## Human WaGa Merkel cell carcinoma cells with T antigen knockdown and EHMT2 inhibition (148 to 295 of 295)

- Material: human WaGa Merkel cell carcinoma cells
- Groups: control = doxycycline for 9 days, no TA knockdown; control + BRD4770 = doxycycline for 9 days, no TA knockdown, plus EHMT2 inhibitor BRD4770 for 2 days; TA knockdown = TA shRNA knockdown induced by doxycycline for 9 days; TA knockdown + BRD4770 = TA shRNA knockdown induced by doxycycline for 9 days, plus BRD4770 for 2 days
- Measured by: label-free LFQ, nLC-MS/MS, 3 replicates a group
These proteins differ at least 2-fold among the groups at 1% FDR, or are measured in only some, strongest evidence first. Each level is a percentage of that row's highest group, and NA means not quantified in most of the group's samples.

gene	protein id	description	control	control + BRD4770	TA knockdown	TA knockdown + BRD4770
NUCB2	P80303	Nucleobindin-2	100	90	49	38
ZNF512	Q96ME7	Zinc finger protein 512	45	32	100	88
GNS	P15586	N-acetylglucosamine-6-sulfatase	49	44	100	76
POLA1	P09884	DNA polymerase alpha catalytic subunit	83	100	25	46
RFC3	P40938	Replication factor C subunit 3	97	100	44	46
PKN1	Q16512	Serine/threonine-protein kinase N1	79	100	36	49
ANAPC7	Q9UJX3	Anaphase-promoting complex subunit 7	100	88	52	38
GSN	P06396	Gelsolin	41	38	100	91
CIAO2A	Q9H5X1	Cytosolic iron-sulfur assembly component 2A	100	85	30	35
EFHD2	Q96C19	EF-hand domain-containing protein D2	44	42	79	100
EMD	P50402	Emerin	52	36	72	100
PPT1	P50897	Palmitoyl-protein thioesterase 1	43	45	100	91
ATP2B4	P23634	Plasma membrane calcium-transporting ATPase 4	47	50	100	95
GM2A	P17900	Ganglioside GM2 activator	28	27	62	100
POLA2	Q14181	DNA polymerase alpha subunit B	100	79	NA	35
COCH	O43405	Cochlin	78	100	46	33
CAMK2B	Q13554	Calcium/calmodulin-dependent protein kinase type II subunit beta	35	39	52	100
DPP10	Q8N608	Inactive dipeptidyl peptidase 10	30	29	100	67
ELAVL3	Q14576	ELAV-like protein 3	100	98	48	52
PHYHIPL	Q96FC7	Phytanoyl-CoA hydroxylase-interacting protein-like	100	88	48	35
COX15	Q7KZN9	Heme A synthase COX15	39	27	93	100
PCBP4	P57723	Poly(rC)-binding protein 4	40	40	100	93
PLCG1	P19174	1-phosphatidylinositol 4,5-bisphosphate phosphodiesterase gamma-1	100	98	43	47
ETFDH	Q16134	Electron transfer flavoprotein-ubiquinone oxidoreductase, mitochondrial	67	42	100	65
MCM5	P33992	DNA replication licensing factor MCM5	100	92	49	48
TXNDC9	O14530	Thioredoxin domain-containing protein 9	100	98	37	40
GDAP1	Q8TB36	Ganglioside-induced differentiation-associated protein 1	50	41	100	99
PPM1E	Q8WY54	Protein phosphatase 1E	92	100	42	50
ACSF2	Q96CM8	Medium-chain acyl-CoA ligase ACSF2, mitochondrial	45	46	100	94
ENGASE	Q8NFI3	Cytosolic endo-beta-N-acetylglucosaminidase	36	41	100	42
PITRM1	Q5JRX3	Presequence protease, mitochondrial	47	51	92	100
MAN2B1	O00754	Lysosomal alpha-mannosidase	46	38	100	75
GAA	P10253	Lysosomal alpha-glucosidase	53	41	100	92
MYH9	P35579	Myosin-9	100	97	57	49
PRPS2	P11908	Ribose-phosphate pyrophosphokinase 2	93	100	45	37
UQCR10	Q9UDW1	Cytochrome b-c1 complex subunit 9	59	35	100	96
ISYNA1	Q9NPH2	Inositol-3-phosphate synthase 1	87	100	48	39
CRIP1	P50238	Cysteine-rich protein 1	100	75	29	35
CDKN1B	P46527	Cyclin-dependent kinase inhibitor 1B	52	41	87	100
PRPSAP1	Q14558	Phosphoribosyl pyrophosphate synthase-associated protein 1	78	100	39	48
ANKRD28	O15084	Serine/threonine-protein phosphatase 6 regulatory ankyrin repeat subunit A	94	100	54	47
SLC1A5	Q15758	Neutral amino acid transporter B(0)	75	100	31	NA
ENPP4	Q9Y6X5	Bis(5'-adenosyl)-triphosphatase ENPP4	46	52	100	92
STEAP3	Q658P3	Metalloreductase STEAP3	54	48	85	100
MCMBP	Q9BTE3	Mini-chromosome maintenance complex-binding protein	100	81	45	38
DHFR	P00374	Dihydrofolate reductase	100	92	NA	32
NDUFV1	P49821	NADH dehydrogenase [ubiquinone] flavoprotein 1, mitochondrial	96	52	100	49
INF2	Q27J81	Inverted formin-2	88	100	45	46
SLC8A2	Q9UPR5	Sodium/calcium exchanger 2	40	39	91	100
FABP5	Q01469	Fatty acid-binding protein 5	100	54	39	37
MAP2K3	P46734	Dual specificity mitogen-activated protein kinase kinase 3	47	46	93	100
MRPL16	Q9NX20	Large ribosomal subunit protein uL16m	44	35	79	100
PKP2	Q99959	Plakophilin-2	86	100	39	41
MCM6	Q14566	DNA replication licensing factor MCM6	100	90	53	44
OSBPL11	Q9BXB4	Oxysterol-binding protein-related protein 11	100	91	41	51
CELF3	Q5SZQ8	CUGBP Elav-like family member 3	42	47	100	90
FBLL1	A6NHQ2	RNA 2'-O-methyltransferase FBLL1	51	46	100	92
TTI2	Q6NXR4	TELO2-interacting protein 2	49	100	39	37
ADSS2	P30520	Adenylosuccinate synthetase isozyme 2	100	93	58	43
UBE3A	Q05086	Ubiquitin-protein ligase E3A	95	100	47	53
GSTK1	Q9Y2Q3	Glutathione S-transferase kappa 1	47	48	100	95
KIFC1	Q9BW19	Kinesin-like protein KIFC1	64	100	NA	46
ASNS	P08243	Asparagine synthetase [glutamine-hydrolyzing]	81	100	36	41
POLE	Q07864	DNA polymerase epsilon catalytic subunit A	100	37	37	NA
PMPCA	Q10713	Mitochondrial-processing peptidase subunit alpha	49	65	84	100
HAT1	O14929	Histone acetyltransferase type B catalytic subunit	91	100	56	47
PSAP	P07602	Prosaposin	39	53	97	100
DNM1	Q05193	Dynamin-1	95	100	49	47
NIPSNAP3A	Q9UFN0	Protein NipSnap homolog 3A	63	42	100	60
EBF1/EBF3	Q9UH73	Transcription factor COE1	90	100	42	49
ATG3	Q9NT62	Ubiquitin-like-conjugating enzyme ATG3	89	100	38	41
AP2A1	O95782	AP-2 complex subunit alpha-1	72	100	43	52
GLRX3	O76003	Glutaredoxin-3	91	100	50	46
FSCN1	Q16658	Fascin	79	100	46	47
ZW10	O43264	Centromere/kinetochore protein zw10 homolog	74	100	46	50
MRPS5	P82675	Small ribosomal subunit protein uS5m	73	39	75	100
SWAP70	Q9UH65	Switch-associated protein 70	100	69	39	42
CACNA2D1	P54289	Voltage-dependent calcium channel subunit alpha-2/delta-1	51	47	100	85
HEXA	P06865	Beta-hexosaminidase subunit alpha	61	48	100	99
MRPS25	P82663	Small ribosomal subunit protein mS25	40	38	100	70
ARG2	P78540	Arginase-2, mitochondrial	94	100	41	41
COX5B	P10606	Cytochrome c oxidase subunit 5B, mitochondrial	39	36	61	100
MAVS	Q7Z434	Mitochondrial antiviral-signaling protein	45	50	92	100
LMNA	P02545	Prelamin-A/C	48	52	89	100
IDI1	Q13907	Isopentenyl-diphosphate Delta-isomerase 1	100	86	52	43
P4HA1	P13674	Prolyl 4-hydroxylase subunit alpha-1	41	59	50	100
RFC1	P35251	Replication factor C subunit 1	77	100	46	45
HAUS5	O94927	HAUS augmin-like complex subunit 5	100	88	47	48
MECP2	P51608	Methyl-CpG-binding protein 2	42	51	100	98
RBBP7	Q16576	Histone-binding protein RBBP7	100	89	47	47
MACROH2A2	Q9P0M6	Core histone macro-H2A.2	51	45	100	77
CGGBP1	Q9UFW8	CGG triplet repeat-binding protein 1	100	88	45	54
PSMG4	Q5JS54	Proteasome assembly chaperone 4	100	71	50	42
ACADSB	P45954	Short/branched chain specific acyl-CoA dehydrogenase, mitochondrial	44	42	79	100
CORO2A	Q92828	Coronin-2A	100	89	43	45
NDRG1	Q92597	Protein NDRG1	56	40	50	100
CTDSPL2	Q05D32	CTD small phosphatase-like protein 2	56	100	44	40
B2M	P61769	Beta-2-microglobulin	62	100	58	43
SNCG	O76070	Gamma-synuclein	56	39	100	92
BAZ1A	Q9NRL2	Bromodomain adjacent to zinc finger domain protein 1A	84	100	52	48
UBXN6	Q9BZV1	UBX domain-containing protein 6	41	47	100	81
PALM	O75781	Paralemmin-1	55	50	93	100
HEBP2	Q9Y5Z4	Heme-binding protein 2	49	58	100	97
HID1	Q8IV36	Protein HID1	56	40	100	100
HYPK	Q9NX55	Huntingtin-interacting protein K	100	76	53	40
HTRA2	O43464	Serine protease HTRA2, mitochondrial	45	56	100	78
CD2AP	Q9Y5K6	CD2-associated protein	80	100	50	51
SLC25A12	O75746	Electrogenic aspartate/glutamate antiporter SLC25A12, mitochondrial	43	49	100	84
IVD	P26440	Isovaleryl-CoA dehydrogenase, mitochondrial	53	44	100	81
ACOT13	Q9NPJ3	Acyl-coenzyme A thioesterase 13	45	65	100	76
TTC19	Q6DKK2	Tetratricopeptide repeat protein 19, mitochondrial	47	60	100	92
TUBB4B/TUBB4A	P68371	Tubulin beta-4B chain	98	100	50	48
ASS1	P00966	Argininosuccinate synthase	83	100	50	64
MYO19	Q96H55	Unconventional myosin-XIX	100	84	49	51
ADD2	P35612	Beta-adducin	100	NA	48	41
BLTP3A	Q6BDS2	Bridge-like lipid transfer protein family member 3A	60	100	41	47
SORT1	Q99523	Sortilin	100	90	42	42
RHEB	Q15382	GTP-binding protein Rheb	100	89	47	68
ECHDC1	Q9NTX5	Ethylmalonyl-CoA decarboxylase	100	72	49	51
AUP1	Q9Y679	Lipid droplet-regulating VLDL assembly factor AUP1	51	50	90	100
DIAPH1	O60610	Protein diaphanous homolog 1	86	100	52	48
HP1BP3	Q5SSJ5	Heterochromatin protein 1-binding protein 3	55	43	68	100
MAP4K4	O95819	Mitogen-activated protein kinase kinase kinase kinase 4	100	68	57	41
RAB8A	P61006	Ras-related protein Rab-8A	87	100	67	49
URI1	O94763	Unconventional prefoldin RPB5 interactor 1	81	100	65	47
RNF167	Q9H6Y7	E3 ubiquitin-protein ligase RNF167	48	47	100	68
CYCS	P99999	Cytochrome c	75	48	100	90
ANKRD24	Q8TF21	Ankyrin repeat domain-containing protein 24	100	80	44	NA
PCSK1N	Q9UHG2	ProSAAS	59	45	100	85
TMEM201	Q5SNT2	Transmembrane protein 201	44	61	100	99
OGFOD1	Q8N543	Prolyl 3-hydroxylase OGFOD1	61	100	46	45
SNU13	P55769	NHP2-like protein 1	56	43	79	100
HAUS6	Q7Z4H7	HAUS augmin-like complex subunit 6	76	100	NA	43
EIF2AK2	P19525	Interferon-induced, double-stranded RNA-activated protein kinase	78	100	50	44
RASA4B/RASA4	C9J798	Ras GTPase-activating protein 4B	55	48	100	80
ZC3H15	Q8WU90	Zinc finger CCCH domain-containing protein 15	86	100	55	49
TOMM34	Q15785	Mitochondrial import receptor subunit TOM34	92	100	48	59
FAM162A	Q96A26	Protein FAM162A	51	49	97	100
BTF3	P20290	Transcription factor BTF3	100	88	54	49
SEMA3E	O15041	Semaphorin-3E	47	48	100	74
CDH2	P19022	Cadherin-2	90	100	63	50
PM20D2	Q8IYS1	Xaa-Arg dipeptidase	100	93	47	53
QSOX1	O00391	Sulfhydryl oxidase 1	47	54	100	86
PRTFDC1	Q9NRG1	Phosphoribosyltransferase domain-containing protein 1	96	100	60	50
KNTC1	P50748	Kinetochore-associated protein 1	79	100	52	48
RAP1A	P62834	Ras-related protein Rap-1A	100	83	51	49
CDC34	P49427	Ubiquitin-conjugating enzyme E2 R1	50	60	96	100
ADSS1	Q8N142	Adenylosuccinate synthetase isozyme 1	49	NA	100	78